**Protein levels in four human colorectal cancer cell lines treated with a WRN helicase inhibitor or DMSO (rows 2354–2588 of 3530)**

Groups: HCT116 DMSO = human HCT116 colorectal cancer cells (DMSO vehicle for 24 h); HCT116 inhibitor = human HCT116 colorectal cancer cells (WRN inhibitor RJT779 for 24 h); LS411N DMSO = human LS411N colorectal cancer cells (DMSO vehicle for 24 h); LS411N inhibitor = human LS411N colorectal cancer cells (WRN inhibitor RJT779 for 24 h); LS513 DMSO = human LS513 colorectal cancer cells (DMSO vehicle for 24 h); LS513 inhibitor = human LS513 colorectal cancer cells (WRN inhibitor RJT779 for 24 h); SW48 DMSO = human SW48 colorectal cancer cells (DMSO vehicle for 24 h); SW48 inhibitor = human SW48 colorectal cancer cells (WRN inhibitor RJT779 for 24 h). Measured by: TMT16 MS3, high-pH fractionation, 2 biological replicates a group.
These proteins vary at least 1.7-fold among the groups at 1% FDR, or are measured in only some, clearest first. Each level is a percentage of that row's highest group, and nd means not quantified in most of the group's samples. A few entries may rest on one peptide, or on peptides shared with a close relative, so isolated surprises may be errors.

Gene name,Name,HCT116 DMSO,HCT116 inhibitor,LS411N DMSO,LS411N inhibitor,LS513 DMSO,LS513 inhibitor,SW48 DMSO,SW48 inhibitor
RNMT,mRNA cap guanine-N(7) methyltransferase,100,99,56,62,43,36,53,51
HARS,,91,96,49,48,100,94,87,85
ZNF593,Zinc finger protein 593,83,95,96,82,99,100,45,43
NUP88,Nuclear pore complex protein Nup88,44,47,93,100,70,68,76,74
UBN1,Ubinuclein-1,35,36,40,47,60,55,100,88
GLT8D1,Glycosyltransferase 8 domain-containing protein 1,45,41,62,49,100,92,90,91
TXNL1,Thioredoxin-like protein 1,94,97,52,49,100,98,93,95
SKA2,Spindle and kinetochore-associated protein 2,67,100,67,95,99,94,35,32
TRIM28,Transcription intermediary factor 1-beta,100,97,90,94,41,38,56,54
NSF,Vesicle-fusing ATPase,73,80,44,51,98,100,73,75
CDCA7L,Cell division cycle-associated 7-like protein,62,82,93,100,30,28,43,50
CHD6,Chromodomain-helicase-DNA-binding protein 6,98,100,86,99,31,42,91,89
XRN1,5'-3' exoribonuclease 1,85,80,98,100,38,45,57,47
TSPAN9,Tetraspanin-9,64,66,43,45,48,32,100,91
RETREG2,Reticulophagy regulator 2,55,58,33,41,90,85,100,83
ALDH4A1,"Delta-1-pyrroline-5-carboxylate dehydrogenase, mitochondrial",36,38,64,63,34,34,99,100
CKAP2,Cytoskeleton-associated protein 2,31,50,58,100,36,36,29,34
COX20,"Cytochrome c oxidase assembly protein COX20, mitochondrial",49,40,36,44,100,89,66,52
TRPM4,Transient receptor potential cation channel subfamily M member 4,32,34,43,45,87,100,41,41
SUCLA2,"Succinate--CoA ligase [ADP-forming] subunit beta, mitochondrial",39,41,64,60,100,96,60,72
SINHCAF,SIN3-HDAC complex-associated factor,81,60,100,98,39,33,66,55
C9orf72,Guanine nucleotide exchange factor C9orf72,59,58,100,69,100,81,46,29
PRPS2,Ribose-phosphate pyrophosphokinase 2,44,42,85,100,54,48,38,39
HSPA4L,Heat shock 70 kDa protein 4L,42,53,43,47,36,36,75,100
RBM12B,RNA-binding protein 12B,100,95,53,51,44,48,52,55
HIST2H2AB,,84,73,100,83,73,68,34,31
STXBP3,Syntaxin-binding protein 3,38,34,69,59,94,100,79,88
ARVCF,Splicing regulator ARVCF,39,49,47,51,62,63,95,100
CDK9,Cyclin-dependent kinase 9,100,97,35,34,55,46,58,62
LENG9,Leukocyte receptor cluster member 9,34,34,100,79,48,51,80,86
EDEM3,ER degradation-enhancing alpha-mannosidase-like protein 3,54,56,69,67,97,100,40,39
DOLPP1,Dolichyldiphosphatase 1,34,34,49,52,100,77,55,42
THADA,tRNA (32-2'-O)-methyltransferase regulator THADA,100,97,62,55,67,72,40,40
PIEZO1,Piezo-type mechanosensitive ion channel component 1,41,40,68,71,94,100,48,39
DPP4,Dipeptidyl peptidase 4,34,33,66,51,87,69,100,89
STK39,STE20/SPS1-related proline-alanine-rich protein kinase,100,98,74,96,54,50,31,29
UACA,Uveal autoantigen with coiled-coil domains and ankyrin repeats,65,60,37,48,96,100,41,38
CBX3,Chromobox protein homolog 3,100,89,40,41,64,61,74,65
KIAA1671,Uncharacterized protein KIAA1671,96,100,87,74,95,93,43,44
OVCA2,Esterase OVCA2,38,44,60,45,99,100,70,68
MRPL12,Large ribosomal subunit protein bL12m,95,100,74,68,66,58,39,45
ITGB4,Integrin beta-4,38,41,100,92,83,77,42,45
TRIP13,Pachytene checkpoint protein 2 homolog,69,62,86,100,72,69,47,41
PAICS,Bifunctional phosphoribosylaminoimidazole carboxylase/phosphoribosylaminoimidazole succinocarboxamide synthetase,100,91,49,52,73,75,49,44
ERP29,Endoplasmic reticulum resident protein 29,65,61,100,80,59,56,38,35
HNRNPDL,Heterogeneous nuclear ribonucleoprotein D-like,100,79,31,49,78,80,90,61
COG6,Conserved oligomeric Golgi complex subunit 6,37,32,60,72,98,100,92,75
IBTK,Inhibitor of Bruton tyrosine kinase,68,70,98,100,66,71,34,34
DNAJC9,DnaJ homolog subfamily C member 9,69,67,85,76,45,40,100,90
PPWD1,Peptidylprolyl isomerase domain and WD repeat-containing protein 1,94,100,43,45,88,92,90,98
SMG6,Telomerase-binding protein EST1A,41,45,100,99,52,64,92,80
SVIL,Supervillin,58,59,33,39,82,88,100,98
TXNRD3,Thioredoxin reductase 3,35,41,100,88,33,41,92,93
SULF2,Extracellular sulfatase Sulf-2,40,60,100,98,92,89,30,67
EXTL3,Exostosin-like 3,92,100,51,53,37,39,70,57
SNTB2,Beta-2-syntrophin,100,93,71,80,37,31,86,78
AHCTF1,Protein ELYS,93,88,49,49,76,77,100,93
COX15,Heme A synthase COX15,50,45,78,100,37,40,40,42
CCDC186,Coiled-coil domain-containing protein 186,58,73,90,77,82,100,41,40
OFD1,Centriole and centriolar satellite protein OFD1,41,46,88,82,77,73,90,100
VPS53,Vacuolar protein sorting-associated protein 53 homolog,38,41,55,60,100,92,76,72
TMEM126B,"Complex I assembly factor TMEM126B, mitochondrial",100,88,71,90,65,63,44,35
NPC2,NPC intracellular cholesterol transporter 2,42,55,42,36,98,100,44,41
GORAB,RAB6-interacting golgin,42,35,75,64,70,74,100,87
LAGE3,EKC/KEOPS complex subunit LAGE3,57,68,93,100,40,54,86,91
PPIA,Peptidyl-prolyl cis-trans isomerase A,40,38,56,61,92,100,67,70
CNP,"2',3'-cyclic-nucleotide 3'-phosphodiesterase",57,56,58,53,48,48,100,90
STK24,Serine/threonine-protein kinase 24,38,40,56,65,95,100,52,40
FKBP9,Peptidyl-prolyl cis-trans isomerase FKBP9,31,44,46,46,98,100,42,44
EMSY,BRCA2-interacting transcriptional repressor EMSY,73,75,100,89,40,39,66,71
FTSJ3,pre-rRNA 2'-O-ribose RNA methyltransferase FTSJ3,95,100,46,45,56,55,68,80
ABCC9,ATP-binding cassette sub-family C member 9,30,54,46,100,35,nd,nd,nd
XPC,DNA repair protein complementing XP-C cells,39,50,48,49,68,76,88,100
CHUK,Inhibitor of nuclear factor kappa-B kinase subunit alpha,100,95,44,42,52,47,67,67
SH3GL1,Endophilin-A2,91,100,55,42,42,33,59,57
PRDX1,Peroxiredoxin-1,99,100,63,52,47,47,74,72
TAB2,TGF-beta-activated kinase 1 and MAP3K7-binding protein 2,100,99,44,51,30,43,34,54
OSBPL8,Oxysterol-binding protein-related protein 8,89,100,50,54,42,39,44,44
CPSF4,Cleavage and polyadenylation specificity factor subunit 4,100,99,67,63,37,49,50,53
HECTD1,E3 ubiquitin-protein ligase HECTD1,100,91,63,58,38,40,48,43
NRBP2,Nuclear receptor-binding protein 2,38,46,56,50,53,72,98,100
LARP1B,La-related protein 1B,100,78,51,67,53,48,34,38
NUDT1,Oxidized purine nucleoside triphosphate hydrolase,84,77,100,97,75,78,48,38
ABCC10,ATP-binding cassette sub-family C member 10,51,41,60,31,100,83,64,85
HEATR6,HEAT repeat-containing protein 6,95,100,42,40,54,46,60,70
PDLIM2,PDZ and LIM domain protein 2,33,34,39,30,39,47,99,100
CPNE2,Copine-2,99,100,57,48,42,31,92,85
TONSL,Tonsoku-like protein,100,91,46,45,33,33,74,75
IGF1R,Insulin-like growth factor 1 receptor,39,34,86,100,40,37,50,48
EIF3C,Eukaryotic translation initiation factor 3 subunit C,76,100,50,59,50,48,38,43
CTDSP1,Carboxy-terminal domain RNA polymerase II polypeptide A small phosphatase 1,63,55,30,36,52,44,100,90
ARPC3,Actin-related protein 2/3 complex subunit 3,48,45,34,43,100,97,62,57
CNN2,Calponin-2,52,50,52,59,96,100,49,49
MDH2,"Malate dehydrogenase, mitochondrial",39,35,71,73,92,100,93,99
C11orf98,Uncharacterized protein C11orf98,89,100,90,49,53,45,34,41
MPP5,,43,42,77,72,54,59,89,100
RELL1,RELT-like protein 1,100,84,89,79,38,51,52,35
TSKU,Tsukushi,44,44,57,57,49,30,86,100
SLC25A24,Mitochondrial adenyl nucleotide antiporter SLC25A24,48,51,58,64,100,92,38,34
ATL3,Atlastin-3,47,44,85,89,80,82,100,85
GNG5,Guanine nucleotide-binding protein G(I)/G(S)/G(O) subunit gamma-5,81,75,52,56,47,44,100,90
ZNF217,Zinc finger protein 217,78,65,100,88,46,55,42,39
SMARCA2,SWI/SNF-related matrix-associated actin-dependent regulator of chromatin subfamily A member 2,43,46,96,93,100,100,81,82
DNPEP,Aspartyl aminopeptidase,38,35,50,53,100,96,55,53
UBA5,Ubiquitin-like modifier-activating enzyme 5,63,63,81,100,34,40,69,87
KLHL36,Kelch-like protein 36,94,95,32,40,65,64,88,100
SYNE2,Nesprin-2,46,45,61,64,66,66,100,87
EIF3A,Eukaryotic translation initiation factor 3 subunit A,100,96,62,57,51,51,48,49
PLCD3,"1-phosphatidylinositol 4,5-bisphosphate phosphodiesterase delta-3",32,43,50,43,100,95,40,48
FOXO3,Forkhead box protein O3,95,71,96,100,43,50,37,48
GET4,Golgi to ER traffic protein 4 homolog,84,81,62,62,49,46,100,97
PHC2,Polyhomeotic-like protein 2,97,100,72,84,49,50,68,52
SLC25A1,"Tricarboxylate transport protein, mitochondrial",77,82,82,100,90,87,38,49
TXNRD1,"Thioredoxin reductase 1, cytoplasmic",94,89,100,92,44,49,70,76
SUPT16H,FACT complex subunit SPT16,100,97,74,82,48,51,98,94
NT5C3A,Cytosolic 5'-nucleotidase 3A,44,40,69,69,100,98,80,77
NTMT1,N-terminal Xaa-Pro-Lys N-methyltransferase 1,100,97,34,35,60,59,49,57
RALGAPB,Ral GTPase-activating protein subunit beta,45,44,66,70,80,85,98,100
HCCS,Holocytochrome c-type synthase,52,51,92,100,53,51,48,53
BIN3,Bridging integrator 3,100,96,33,42,77,99,46,43
LTA4H,Leukotriene A-4 hydrolase,92,100,54,61,48,50,58,58
KPNA4,Importin subunit alpha-3,52,56,100,73,38,37,46,48
NIP7,60S ribosome subunit biogenesis protein NIP7 homolog,72,74,90,100,48,47,76,83
EIF4B,Eukaryotic translation initiation factor 4B,100,95,62,46,48,47,48,45
PASK,PAS domain-containing serine/threonine-protein kinase,92,100,90,79,67,55,39,40
UBXN7,UBX domain-containing protein 7,81,75,50,73,40,32,100,85
RNF135,E3 ubiquitin-protein ligase RNF135,35,42,76,89,58,48,91,100
TECPR2,Tectonin beta-propeller repeat-containing protein 2,59,59,47,54,37,45,84,100
BAD,Bcl2-associated agonist of cell death,55,59,44,50,39,38,87,100
NUDT19,Acyl-coenzyme A diphosphatase NUDT19,45,44,40,42,60,55,96,100
KLC2,Kinesin light chain 2,100,93,87,95,42,39,91,87
NFKB2,Nuclear factor NF-kappa-B p100 subunit,93,100,43,45,37,34,61,65
NBEAL2,Neurobeachin-like protein 2,44,48,100,94,81,82,46,45
MITD1,MIT domain-containing protein 1,38,41,67,79,78,83,100,84
MPDU1,Mannose-P-dolichol utilization defect 1 protein,45,40,54,65,100,100,50,47
C1orf52,UPF0690 protein C1orf52,98,100,54,54,36,45,56,66
PIK3R2,Phosphatidylinositol 3-kinase regulatory subunit beta,97,100,55,49,46,45,68,76
MAP3K8,Mitogen-activated protein kinase kinase kinase 8,33,51,66,47,90,100,43,38
LARP1,La-related protein 1,51,51,86,89,90,100,58,59
RSF1,Remodeling and spacing factor 1,65,74,85,100,43,43,60,67
REEP3,Receptor expression-enhancing protein 3,51,64,100,86,95,94,45,31
DGAT1,Diacylglycerol O-acyltransferase 1,33,46,30,55,93,100,69,67
THOC6,THO complex subunit 6,66,64,100,98,39,51,90,100
ARMT1,Damage-control phosphatase ARMT1,57,57,58,56,100,99,44,40
PRDX5,"Peroxiredoxin-5, mitochondrial",46,44,46,52,96,100,44,40
CADPS2,Calcium-dependent secretion activator 2,41,40,86,82,42,41,100,87
TATDN1,Deoxyribonuclease TATDN1,71,72,89,97,99,100,43,39
RPUSD2,Pseudouridylate synthase RPUSD2,85,89,86,100,56,64,41,46
MPLKIP,M-phase-specific PLK1-interacting protein,86,61,100,98,32,46,53,47
SPG11,Spatacsin,43,36,55,68,80,80,100,93
FABP5,Fatty acid-binding protein 5,100,97,50,59,40,39,45,48
DIEXF,,98,100,65,72,50,47,77,83
MCRIP2,MAPK regulated corepressor interacting protein 2,38,46,100,90,42,46,52,58
AP1M1,AP-1 complex subunit mu-1,94,100,32,45,70,70,98,96
BTAF1,TATA-binding protein-associated factor 172,91,88,100,100,50,53,84,85
RAI14,Ankycorbin,98,100,50,54,43,49,73,69
HDGFL2,Hepatoma-derived growth factor-related protein 2,94,100,44,43,39,40,71,77
GOLGA3,Golgin subfamily A member 3,68,76,47,52,93,100,81,94
UGGT2,UDP-glucose:glycoprotein glucosyltransferase 2,50,48,40,49,100,99,31,31
FTO,Alpha-ketoglutarate-dependent dioxygenase FTO,73,71,41,53,49,47,100,90
SPG7,Mitochondrial inner membrane m-AAA protease component paraplegin,35,41,46,52,56,58,94,100
PDP2,"[Pyruvate dehydrogenase [acetyl-transferring]]-phosphatase 2, mitochondrial",36,42,89,87,100,80,87,96
NPEPPS,Puromycin-sensitive aminopeptidase,100,94,59,59,78,78,47,44
DIAPH2,Protein diaphanous homolog 2,43,42,100,97,69,75,75,72
HSD17B8,(3R)-3-hydroxyacyl-CoA dehydrogenase,35,34,61,56,100,89,71,77
SERPINB6,Serpin B6,43,42,45,54,100,98,62,49
TM9SF2,Transmembrane 9 superfamily member 2,38,41,55,68,96,100,46,51
MTG1,Mitochondrial ribosome-associated GTPase 1,40,41,100,87,95,75,56,74
SLC25A12,"Electrogenic aspartate/glutamate antiporter SLC25A12, mitochondrial",46,44,88,81,64,62,100,97
UBTF,Nucleolar transcription factor 1,84,80,74,73,34,31,90,100
GGCX,Vitamin K-dependent gamma-carboxylase,90,86,69,100,68,63,41,40
CDR2L,Cerebellar degeneration-related protein 2-like,77,100,46,49,34,32,69,65
PRR12,Proline-rich protein 12,97,98,41,37,100,98,62,48
PATJ,InaD-like protein,49,49,80,74,79,81,100,99
CNKSR1,Connector enhancer of kinase suppressor of ras 1,92,100,33,42,78,86,40,52
RUFY1,RUN and FYVE domain-containing protein 1,41,36,96,95,100,96,86,60
MTA3,Metastasis-associated protein MTA3,88,100,100,85,44,40,58,44
USP36,Ubiquitin carboxyl-terminal hydrolase 36,92,100,55,58,53,51,40,50
SDHAF3,"Succinate dehydrogenase assembly factor 3, mitochondrial",33,43,100,76,82,76,79,85
TRAF2,TNF receptor-associated factor 2,53,54,45,57,84,100,54,46
ZZEF1,Zinc finger ZZ-type and EF-hand domain-containing protein 1,39,36,100,95,88,82,61,50
SMARCD2,SWI/SNF-related matrix-associated actin-dependent regulator of chromatin subfamily D member 2,95,100,52,46,53,41,37,31
KDM4B,Lysine-specific demethylase 4B,72,100,60,50,41,31,67,95
SDF4,45 kDa calcium-binding protein,55,56,51,48,100,95,51,50
ACSL4,Long-chain-fatty-acid--CoA ligase 4,63,66,98,100,45,43,66,60
DCK,Deoxycytidine kinase,72,64,82,100,41,44,69,61
TRAF3IP2,E3 ubiquitin ligase TRAF3IP2,32,40,49,44,92,72,78,100
MSRA,Mitochondrial peptide methionine sulfoxide reductase,41,33,90,74,98,100,68,58
FBXO38,F-box only protein 38,91,100,49,44,81,81,40,51
DCAF7,DDB1- and CUL4-associated factor 7,100,98,52,47,68,68,68,72
MEX3D,RNA-binding protein MEX3D,100,92,39,34,47,48,92,92
INSR,Insulin receptor,45,45,86,100,50,57,61,63
STK26,Serine/threonine-protein kinase 26,50,39,70,59,99,100,59,75
DIS3L,DIS3-like exonuclease 1,43,34,89,100,45,38,75,60
PPP1R12C,Protein phosphatase 1 regulatory subunit 12C,93,100,37,49,71,76,54,67
ZNF330,Zinc finger protein 330,85,80,38,38,100,99,70,72
MYL6B,Myosin light chain 6B,65,56,60,61,39,37,100,98
SUCLG1,"Succinate--CoA ligase [ADP/GDP-forming] subunit alpha, mitochondrial",41,42,73,70,97,100,76,77
C12orf4,,33,45,53,49,100,99,62,75
PCYT2,Ethanolamine-phosphate cytidylyltransferase,80,83,57,53,100,99,54,50
HK2,Hexokinase-2,51,45,97,90,77,83,88,100
PPP2R5D,Serine/threonine-protein phosphatase 2A 56 kDa regulatory subunit delta isoform,87,89,66,60,47,43,100,99
AP1S3,AP-1 complex subunit sigma-3,98,90,57,100,32,44,58,46
CABLES1,CDK5 and ABL1 enzyme substrate 1,34,53,100,89,76,76,65,47
MMS22L,Protein MMS22-like,99,92,45,53,43,40,100,97
CHD2,Chromodomain-helicase-DNA-binding protein 2,99,100,58,59,50,52,47,42
WASHC2A,WASH complex subunit 2A,32,35,100,95,73,80,61,66
ARMC8,Armadillo repeat-containing protein 8,68,61,93,100,51,46,85,85
EHD4,EH domain-containing protein 4,92,86,100,96,78,75,46,44
DDA1,DET1- and DDB1-associated protein 1,93,100,44,37,43,41,58,60
SARS2,"Serine--tRNA ligase, mitochondrial",95,100,37,36,67,90,93,95
ZFR,Zinc finger RNA-binding protein,99,98,81,78,51,49,95,100
NUDT15,Nucleotide triphosphate diphosphatase NUDT15,44,53,100,87,69,78,56,41
RALGPS2,Ras-specific guanine nucleotide-releasing factor RalGPS2,41,43,48,49,37,39,100,71
CDK7,Cyclin-dependent kinase 7,100,96,82,75,43,41,68,80
STAU1,Double-stranded RNA-binding protein Staufen homolog 1,89,100,47,55,66,60,95,94
AGAP3,"Arf-GAP with GTPase, ANK repeat and PH domain-containing protein 3",48,51,39,43,65,68,88,100
BNIP1,Vesicle transport protein SEC20,82,81,57,50,100,96,47,44
HMCES,Abasic site processing protein HMCES,48,55,100,97,38,38,51,45
SLC38A10,Solute carrier family 38 member 10,64,60,99,100,84,85,49,44
LRRC41,Leucine-rich repeat-containing protein 41,52,64,38,43,37,37,75,100
ARL2,ADP-ribosylation factor-like protein 2,52,53,55,63,50,42,100,79
PRKRIP1,PRKR-interacting protein 1,44,35,55,50,41,42,92,100
TRMT1,tRNA (guanine(26)-N(2))-dimethyltransferase,91,100,44,49,60,59,47,54
NIT2,Omega-amidase NIT2,43,45,96,88,100,88,93,98
NCL,Nucleolin,94,100,67,60,49,51,66,75
TTI2,TELO2-interacting protein 2,100,93,49,48,42,32,44,38
RAB1B,Ras-related protein Rab-1B,60,56,81,77,100,99,59,43
RBMXL1,"RNA binding motif protein, X-linked-like-1",56,63,69,44,38,31,80,100
FNTA,Protein farnesyltransferase/geranylgeranyltransferase type-1 subunit alpha,75,68,42,46,93,100,90,86
SETD7,Histone-lysine N-methyltransferase SETD7,100,97,77,88,38,44,71,69
LDAH,Lipid droplet-associated hydrolase,60,58,35,53,99,100,50,47
TRAPPC12,Trafficking protein particle complex subunit 12,42,44,72,79,98,100,96,94
CEP78,Centrosomal protein of 78 kDa,79,100,82,90,40,32,87,89
MPP6,,76,72,62,61,46,46,91,100